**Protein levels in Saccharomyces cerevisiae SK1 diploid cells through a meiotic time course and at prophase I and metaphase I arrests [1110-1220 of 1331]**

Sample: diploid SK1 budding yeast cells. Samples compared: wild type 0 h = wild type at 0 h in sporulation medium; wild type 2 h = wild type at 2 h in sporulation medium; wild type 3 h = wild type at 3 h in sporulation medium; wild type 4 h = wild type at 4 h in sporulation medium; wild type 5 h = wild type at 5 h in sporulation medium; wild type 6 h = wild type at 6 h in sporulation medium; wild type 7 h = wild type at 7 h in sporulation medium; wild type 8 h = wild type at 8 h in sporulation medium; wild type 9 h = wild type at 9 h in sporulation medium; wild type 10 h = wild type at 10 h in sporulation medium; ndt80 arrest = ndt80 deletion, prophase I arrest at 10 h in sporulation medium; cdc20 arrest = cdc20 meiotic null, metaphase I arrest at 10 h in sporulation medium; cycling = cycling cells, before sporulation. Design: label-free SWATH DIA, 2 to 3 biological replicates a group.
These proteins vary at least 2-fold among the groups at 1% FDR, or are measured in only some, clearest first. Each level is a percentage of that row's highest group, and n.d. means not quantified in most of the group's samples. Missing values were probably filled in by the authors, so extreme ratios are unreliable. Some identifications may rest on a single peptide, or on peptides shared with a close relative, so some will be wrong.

| Id | Protein id | Name | wild type 0 h | wild type 2 h | wild type 3 h | wild type 4 h | wild type 5 h | wild type 6 h | wild type 7 h | wild type 8 h | wild type 9 h | wild type 10 h | ndt80 arrest | cdc20 arrest | cycling |
| --- | --- | --- | --- | --- | --- | --- | --- | --- | --- | --- | --- | --- | --- | --- | --- |
| SCW4 | P53334 | Probable family 17 glucosidase SCW4 | 72 | 77 | 79 | 84 | 93 | 90 | 91 | 100 | 92 | 98 | 81 | 83 | 39 |
| TRM5 | P38793 | tRNA (guanine(37)-N(1))-methyltransferase | 59 | 55 | 53 | 47 | 55 | 45 | 43 | 51 | 57 | 49 | 60 | 47 | 100 |
| CSC1 | Q06538 | Calcium permeable stress-gated cation channel 1 | 37 | 54 | 44 | 44 | 37 | 75 | 81 | 74 | 85 | 100 | 78 | 92 | 43 |
| FTH1 | P38310 | Iron transporter FTH1 | 49 | 44 | 49 | 49 | 46 | 50 | 55 | 61 | 77 | 72 | 50 | 100 | 45 |
| TPK3 | P05986 | cAMP-dependent protein kinase type 3 | 61 | 69 | 74 | 82 | 73 | 78 | 72 | 78 | 75 | 78 | 80 | 100 | 45 |
| PYC2 | P32327 | Pyruvate carboxylase 2 | 53 | 52 | 52 | 50 | 47 | 48 | 53 | 49 | 52 | 48 | 48 | 79 | 100 |
| PHR1 | P05066 | Deoxyribodipyrimidine photo-lyase, mitochondrial | 36 | 43 | 56 | 53 | 53 | 72 | 76 | 71 | 70 | 83 | 75 | 100 | 33 |
| DUS3 | Q06053 | tRNA-dihydrouridine(47) synthase [NAD(P)(+)] | 66 | 60 | 52 | 55 | 49 | 52 | 47 | 47 | 47 | 44 | 45 | 44 | 100 |
| IKI3 | Q06706 | Elongator complex protein 1 | 67 | 56 | 60 | 52 | 50 | 51 | 47 | 52 | 42 | 46 | 50 | 52 | 100 |
| ENT2 | Q05785 | Epsin-2 | 77 | 91 | 86 | 83 | 81 | 94 | 96 | 93 | 92 | 100 | 96 | 98 | 47 |
| OXP1 | P28273 | 5-oxoprolinase | 38 | 40 | 44 | 50 | 56 | 52 | 52 | 72 | 90 | 100 | 44 | 75 | 38 |
| YMC2 | P38087 | Carrier protein YMC2, mitochondrial | 44 | 44 | 49 | 43 | 42 | 42 | 42 | 45 | 56 | 49 | 44 | 39 | 100 |
| LCB4 | Q12246 | Sphingoid long chain base kinase 4 | 43 | 35 | 25 | 30 | 52 | 25 | 56 | 45 | 74 | 73 | 44 | 100 | 89 |
| c("YAL038W | c("YAL038W |  | 61 | 60 | 57 | 57 | 53 | 52 | 49 | 53 | 44 | 46 | 53 | 49 | 100 |
| SML1 | Q04964 | Ribonucleotide reductase inhibitor protein SML1 | 100 | 93 | 81 | 81 | 95 | 81 | 80 | 85 | 69 | 63 | 72 | 48 | 48 |
| PAN5 | P38787 | 2-dehydropantoate 2-reductase | 79 | 67 | 70 | 66 | 58 | 59 | 54 | 56 | 56 | 55 | 47 | 46 | 100 |
| STH1 | P32597 | Nuclear protein STH1/NPS1 | 48 | 56 | 52 | 53 | 46 | 62 | 61 | 50 | 45 | 42 | 55 | 50 | 100 |
| CPR5 | P35176 | Peptidyl-prolyl cis-trans isomerase D | 68 | 66 | 67 | 74 | 81 | 80 | 83 | 90 | 88 | 100 | 78 | 71 | 45 |
| PIB1 | Q06651 | E3 ubiquitin-protein ligase PIB1 | 62 | 54 | 54 | 65 | 79 | 79 | 100 | 94 | 92 | 84 | 91 | 93 | 50 |
| ERO1 | Q03103 | Endoplasmic oxidoreductin-1 | 50 | 49 | 53 | 49 | 43 | 55 | 51 | 56 | 74 | 62 | 56 | 100 | 84 |
| IDS2 | P46958 | IME2-dependent-signaling protein | 39 | 37 | 46 | 57 | 45 | 64 | 69 | 59 | 29 | 85 | 48 | 100 | 30 |
| MIG1 | P27705 | Regulatory protein MIG1 | 43 | 30 | 43 | 49 | 55 | 35 | 33 | 35 | 43 | 43 | 38 | 36 | 100 |
| TPM2 | P40414 | Tropomyosin-2 | 65 | 66 | 64 | 66 | 76 | 78 | 79 | 89 | 86 | 100 | 79 | 77 | 41 |
| LCB5 | Q06147 | Sphingoid long chain base kinase 5 | 39 | 27 | 35 | 31 | 32 | 26 | 62 | 73 | 62 | 69 | 36 | 100 | 29 |
| FYV4 | P38783 | Small ribosomal subunit protein mS41 | 100 | 92 | 86 | 74 | 77 | 57 | 56 | 62 | 53 | 56 | 58 | 47 | 94 |
| URA6 | P15700 | Uridylate kinase | 63 | 62 | 57 | 60 | 60 | 57 | 53 | 57 | 58 | 55 | 54 | 49 | 100 |
| HPA2 | Q06592 | Histone acetyltransferase HPA2 | 57 | 58 | 61 | 64 | 70 | 79 | 73 | 87 | 94 | 100 | 84 | 82 | 49 |
| COX26 | Q2V2P9 | Cytochrome c oxidase subunit 26, mitochondrial | 27 | 47 | 53 | 69 | 76 | 87 | 91 | 87 | 81 | 100 | 77 | 65 | 38 |
| MSC1 | Q03104 | Meiotic sister chromatid recombination protein 1 | 56 | 72 | 78 | 80 | 80 | 79 | 79 | 81 | 76 | 71 | 100 | 96 | 41 |
| RIB1 | P38066 | GTP cyclohydrolase-2 | 100 | 63 | 30 | 50 | 43 | 53 | 39 | 42 | 36 | 38 | 70 | 41 | 80 |
| RPC53 | P25441 | DNA-directed RNA polymerase III subunit RPC4 | 56 | 55 | 57 | 52 | 52 | 51 | 56 | 48 | 53 | 54 | 61 | 60 | 100 |
| UMP1 | P38293 | Proteasome maturation factor UMP1 | 43 | 46 | 44 | 50 | 66 | 67 | 64 | 61 | 37 | 42 | 100 | 36 | 51 |
| c("YDR107C | c("YDR107C |  | 41 | 29 | 35 | 29 | 32 | 27 | 27 | 31 | 40 | 30 | 45 | 26 | 100 |
| c("YOR129C | c("YOR129C |  | 43 | 58 | 60 | 52 | 65 | 56 | 63 | 53 | 39 | 42 | 58 | 79 | 100 |
| c("YHR021C | c("YHR021C |  | 37 | 32 | 40 | 32 | 39 | 26 | 29 | 27 | 36 | 34 | 45 | 33 | 100 |
| OXR1 | Q08952 | Oxidation resistance protein 1 | 52 | 60 | 63 | 62 | 80 | 80 | 87 | 100 | 93 | 85 | 92 | 80 | 44 |
| TIF3 | P34167 | Eukaryotic translation initiation factor 4B | 58 | 56 | 53 | 58 | 61 | 59 | 52 | 57 | 54 | 59 | 52 | 47 | 100 |
| YSP3 | P25036 | Subtilisin-like protease 3 | 54 | 51 | 49 | 50 | 54 | 53 | 56 | 71 | 84 | 100 | 63 | 80 | 58 |
| SDA1 | P53313 | Protein SDA1 | 46 | 46 | 51 | 47 | 44 | 45 | 46 | 53 | 58 | 51 | 47 | 41 | 100 |
| YIL165C | P40446 | Putative nitrilase-like protein YIL165C | 44 | 46 | 39 | 47 | 45 | 47 | 37 | 41 | 40 | 67 | 44 | 44 | 100 |
| HIS3 | P06633 | Imidazoleglycerol-phosphate dehydratase | 44 | 45 | 49 | 45 | 42 | 43 | 44 | 50 | 55 | 49 | 45 | 40 | 100 |
| NSA1 | P53136 | Ribosome biogenesis protein NSA1 | 57 | 45 | 42 | 41 | 39 | 41 | 49 | 40 | 40 | 46 | 47 | 35 | 100 |
| DAP1 | Q12091 | Damage response protein 1 | 47 | 51 | 49 | 50 | 34 | 42 | 37 | 51 | 67 | 66 | 45 | 50 | 100 |
| c("YFR048W | c("YFR048W |  | 61 | 57 | 52 | 49 | 43 | 52 | 39 | 44 | 45 | 55 | 34 | 36 | 100 |
| PAN6 | P40459 | Pantoate--beta-alanine ligase | 58 | 53 | 52 | 55 | 46 | 53 | 53 | 50 | 47 | 52 | 50 | 52 | 100 |
| SPC110 | P32380 | Spindle pole body component 110 | 39 | 44 | 34 | 38 | 50 | 64 | 77 | 69 | 48 | 48 | 70 | 100 | 38 |
| YJL218W | P40892 | Putative acetyltransferase YJL218W | 87 | 78 | 80 | 82 | 96 | 90 | 94 | 99 | 89 | 97 | 100 | 100 | 45 |
| RPC37 | P36121 | DNA-directed RNA polymerase III subunit RPC5 | 54 | 43 | 49 | 49 | 59 | 51 | 55 | 57 | 61 | 63 | 57 | 48 | 100 |
| MHO1 | P47085 | MEMO1 family protein MHO1 | 50 | 57 | 65 | 73 | 78 | 82 | 93 | 92 | 100 | 93 | 80 | 78 | 53 |
| ADP1 | P25371 | Probable ATP-dependent permease | 50 | 58 | 60 | 55 | 60 | 61 | 88 | 66 | 89 | 97 | 70 | 100 | 50 |
| c("YGR243W | c("YGR243W |  | 47 | 64 | 63 | 68 | 71 | 83 | 85 | 70 | 75 | 86 | 100 | 80 | 48 |
| SAM50 | P53969 | Sorting assembly machinery 50 kDa subunit | 45 | 48 | 45 | 49 | 41 | 52 | 41 | 59 | 84 | 74 | 68 | 100 | 56 |
| MNN10 | P50108 | Probable alpha-1,6-mannosyltransferase MNN10 | 35 | 43 | 48 | 49 | 45 | 43 | 61 | 27 | 32 | 34 | 44 | 50 | 100 |
| TMA108 | P40462 | Protein TMA108 | 56 | 58 | 58 | 54 | 51 | 55 | 51 | 51 | 54 | 40 | 54 | 54 | 100 |
| c("YDL140C | c("YDL140C |  | 59 | 36 | 44 | 56 | 43 | 52 | 42 | 39 | 34 | 37 | 54 | 56 | 100 |
| MPC3 | P53311 | Mitochondrial pyruvate carrier 3 | 51 | 64 | 63 | 62 | 77 | 85 | 82 | 71 | 77 | 86 | 100 | 74 | 50 |
| c("YFR024C-A | c("YFR024C-A |  | 100 | 98 | 80 | 93 | 90 | 88 | 97 | 93 | 78 | 78 | 96 | 86 | 47 |
| MET10 | P39692 | Sulfite reductase [NADPH] flavoprotein component | 90 | 84 | 66 | 64 | 57 | 52 | 58 | 43 | 47 | 49 | 48 | 48 | 100 |
| TFS1 | P14306 | Carboxypeptidase Y inhibitor | 72 | 70 | 79 | 86 | 91 | 89 | 85 | 92 | 92 | 94 | 100 | 80 | 40 |
| CUE5 | Q08412 | Ubiquitin-binding protein CUE5 | 79 | 82 | 85 | 84 | 100 | 91 | 82 | 97 | 79 | 90 | 92 | 75 | 50 |
| MRPS12 | P53732 | Small ribosomal subunit protein uS12m | 84 | 100 | 73 | 80 | 69 | 48 | 44 | 48 | 41 | 39 | 53 | 46 | 85 |
| SRP21 | P32342 | Signal recognition particle subunit SRP21 | 60 | 63 | 56 | 55 | 58 | 54 | 51 | 53 | 44 | 49 | 51 | 56 | 100 |
| MSD1 | P15179 | Aspartate--tRNA ligase, mitochondrial | 75 | 100 | 78 | 72 | 57 | 54 | 54 | 46 | 44 | 47 | 93 | 70 | 50 |
| ATP19 | P81451 | ATP synthase subunit K, mitochondrial | 100 | 96 | 81 | 78 | 78 | 77 | 62 | 73 | 73 | 80 | 61 | 58 | 47 |
| TGL1 | P34163 | Sterol esterase TGL1 | 54 | 50 | 55 | 62 | 60 | 72 | 88 | 70 | 95 | 96 | 52 | 100 | 55 |
| UTP5 | Q04177 | U3 small nucleolar RNA-associated protein 5 | 51 | 55 | 55 | 51 | 49 | 51 | 50 | 54 | 61 | 51 | 54 | 53 | 100 |
| MSC3 | Q05812 | Meiotic sister-chromatid recombination protein 3 | 75 | 85 | 97 | 97 | 100 | 84 | 65 | 64 | 57 | 67 | 81 | 50 | 60 |
| c("YDR171W | c("YDR171W |  | 53 | 57 | 62 | 61 | 90 | 54 | 96 | 97 | 57 | 100 | 82 | 92 | 31 |
| YCK3 | P39962 | Casein kinase I homolog 3 | 42 | 32 | 45 | 37 | 44 | 37 | 32 | 32 | 47 | 50 | 35 | 100 | 42 |
| MRP2 | P10663 | Small ribosomal subunit protein uS14m | 100 | 93 | 81 | 73 | 61 | 61 | 48 | 50 | 52 | 58 | 57 | 49 | 56 |
| TRM7 | P38238 | tRNA (cytidine(32)/guanosine(34)-2'-O)-methyltransferase | 41 | 40 | 39 | 37 | 40 | 38 | 47 | 31 | 34 | 32 | 33 | 45 | 100 |
| IGD1 | P43598 | Inhibitor of glycogen debranching 1 | 63 | 79 | 82 | 88 | 94 | 94 | 93 | 100 | 90 | 97 | 96 | 77 | 48 |
| IMD3 | P50095 | Inosine-5'-monophosphate dehydrogenase 3 | 77 | 66 | 45 | 46 | 53 | 60 | 46 | 53 | 39 | 39 | 47 | 33 | 100 |
| ATP10 | P18496 | Mitochondrial ATPase complex subunit ATP10 | 100 | 81 | 80 | 68 | 64 | 65 | 61 | 56 | 49 | 57 | 53 | 47 | 71 |
| c("YHL035C | c("YHL035C |  | 33 | 51 | 54 | 68 | 38 | 34 | 86 | 62 | 97 | 58 | 81 | 100 | 39 |
| JEN1 | P36035 | Carboxylic acid transporter protein homolog | 100 | 66 | 68 | 47 | 60 | 45 | 49 | 41 | 51 | 51 | 65 | 42 | 48 |
| BOI2 | P39969 | BEM1-interacting protein 2 | 39 | 40 | 45 | 59 | 68 | 76 | 66 | 49 | 34 | 38 | 100 | 28 | 33 |
| VMR1 | P38735 | ABC transporter ATP-binding protein/permease VMR1 | 39 | 54 | 46 | 36 | 53 | 41 | 54 | 38 | 53 | 42 | 41 | 67 | 100 |
| UTP22 | P53254 | U3 small nucleolar RNA-associated protein 22 | 46 | 50 | 49 | 53 | 46 | 50 | 44 | 45 | 46 | 40 | 58 | 72 | 100 |
| HSP31 | Q04432 | Glutathione-independent glyoxalase HSP31 | 56 | 50 | 58 | 57 | 52 | 49 | 46 | 54 | 63 | 60 | 57 | 48 | 100 |
| SPC1 | P46965 | Signal peptidase complex subunit 1 | 55 | 69 | 69 | 70 | 72 | 89 | 93 | 76 | 80 | 75 | 81 | 100 | 43 |
| ATP12 | P22135 | Protein ATP12, mitochondrial | 100 | 76 | 72 | 65 | 57 | 69 | 56 | 51 | 53 | 49 | 66 | 52 | 70 |
| PEX19 | Q07418 | Peroxisomal membrane protein import receptor PEX19 | 67 | 68 | 55 | 69 | 76 | 76 | 75 | 100 | 77 | 84 | 86 | 94 | 42 |
| c("YLR449W | c("YLR449W |  | 66 | 69 | 65 | 71 | 75 | 67 | 60 | 65 | 57 | 55 | 61 | 50 | 100 |
| YNR065C | P53751 | Uncharacterized membrane glycoprotein YNR065C | 67 | 72 | 63 | 69 | 64 | 58 | 57 | 45 | 44 | 44 | 57 | 50 | 100 |
| RPL39 | P04650 | Large ribosomal subunit protein eL39 | 75 | 76 | 72 | 71 | 64 | 67 | 60 | 55 | 53 | 47 | 61 | 59 | 100 |
| VPS75 | P53853 | Vacuolar protein sorting-associated protein 75 | 40 | 47 | 50 | 49 | 46 | 60 | 68 | 64 | 68 | 67 | 74 | 79 | 100 |
| VNX1 | P42839 | Low affinity vacuolar monovalent cation/H(+) antiporter | 40 | 37 | 36 | 41 | 36 | 72 | 67 | 59 | 76 | 94 | 32 | 100 | 38 |
| RPN14 | P53196 | 26S proteasome regulatory subunit RPN14 | 58 | 57 | 63 | 66 | 85 | 75 | 81 | 82 | 70 | 76 | 77 | 100 | 44 |
| DDR48 | P18899 | Stress protein DDR48 | 100 | 83 | 85 | 70 | 82 | 61 | 63 | 68 | 71 | 72 | 47 | 41 | 56 |
| MRPL25 | P23369 | Large ribosomal subunit protein mL59 | 100 | 96 | 87 | 70 | 71 | 64 | 55 | 49 | 49 | 53 | 66 | 50 | 95 |
| ENA2 | Q01896 | Sodium/potassium exporting P-type ATPase 2 | 38 | 60 | 65 | 82 | 76 | 100 | 83 | 83 | 88 | 97 | 71 | 75 | 47 |
| YGR127W | P53275 | Uncharacterized protein YGR127W | 52 | 50 | 48 | 48 | 69 | 85 | 100 | 73 | 74 | 89 | 75 | 81 | 46 |
| HBN1 | Q96VH4 | Putative nitroreductase HBN1 | 100 | 82 | 87 | 87 | 72 | 71 | 71 | 73 | 58 | 80 | 73 | 59 | 49 |
| YVC1 | Q12324 | Calcium channel YVC1 | 41 | 55 | 51 | 49 | 56 | 62 | 64 | 68 | 82 | 100 | 84 | 84 | 46 |
| SNF12 | P53628 | Transcription regulatory protein SNF12 | 40 | 50 | 35 | 49 | 42 | 65 | 84 | 96 | 88 | 100 | 88 | 79 | 33 |
| TMA64 | Q04600 | Translation machinery-associated protein 64 | 38 | 48 | 57 | 63 | 55 | 59 | 74 | 82 | 73 | 91 | 66 | 100 | 51 |
| RAF1 | Q06891 | Trans-acting factor D | 40 | 58 | 53 | 50 | 60 | 65 | 82 | 71 | 79 | 76 | 76 | 100 | 47 |
| DIC1 | Q06143 | Mitochondrial dicarboxylate transporter | 51 | 68 | 60 | 57 | 56 | 58 | 62 | 48 | 47 | 43 | 55 | 51 | 100 |
| RPL31A | P0C2H8 | Large ribosomal subunit protein eL31A | 56 | 54 | 54 | 49 | 49 | 44 | 41 | 43 | 42 | 43 | 40 | 43 | 100 |
| RPP1 | P38786 | Ribonuclease P/MRP protein subunit RPP1 | 47 | 46 | 50 | 49 | 49 | 47 | 60 | 49 | 64 | 45 | 29 | 70 | 100 |
| YDR415C | Q04033 | Probable aminopeptidase YDR415C | 53 | 40 | 49 | 56 | 59 | 75 | 63 | 78 | 82 | 100 | 74 | 79 | 51 |
| YOL131W | Q08270 | Uncharacterized protein YOL131W | 45 | 47 | 37 | 46 | 90 | 73 | 75 | 73 | 42 | 53 | 100 | 37 | 36 |
| MRP17 | P28778 | Small ribosomal subunit protein bS6m | 100 | 81 | 91 | 64 | 40 | 56 | 55 | 51 | 53 | 52 | 58 | 41 | 69 |
| HIS7 | P33734 | Imidazole glycerol phosphate synthase hisHF | 36 | 36 | 34 | 35 | 37 | 37 | 33 | 34 | 33 | 34 | 35 | 31 | 100 |
| RPS14B | P39516 | Small ribosomal subunit protein uS11B | 63 | 65 | 67 | 58 | 62 | 53 | 58 | 58 | 44 | 46 | 53 | 43 | 100 |
| c("YER070W | c("YER070W |  | 59 | 50 | 53 | 51 | 61 | 57 | 85 | 56 | 48 | 47 | 55 | 58 | 100 |
| FMP46 | P36141 | Putative redox protein FMP46, mitochondrial | 94 | 78 | 88 | 93 | 100 | 71 | 73 | 74 | 69 | 76 | 84 | 73 | 46 |
| GSY1 | P23337 | Glycogen [starch] synthase isoform 1 | 61 | 61 | 69 | 64 | 72 | 73 | 71 | 78 | 91 | 100 | 73 | 94 | 44 |
| LTP1 | P40347 | Low molecular weight phosphotyrosine protein phosphatase | 100 | 48 | 51 | 53 | 42 | 38 | 41 | 45 | 40 | 41 | 43 | 35 | 32 |
| TAT1 | P38085 | Valine/tyrosine/tryptophan amino-acid permease 1 | 100 | 57 | 46 | 51 | 42 | 41 | 37 | 42 | 49 | 40 | 42 | 45 | 49 |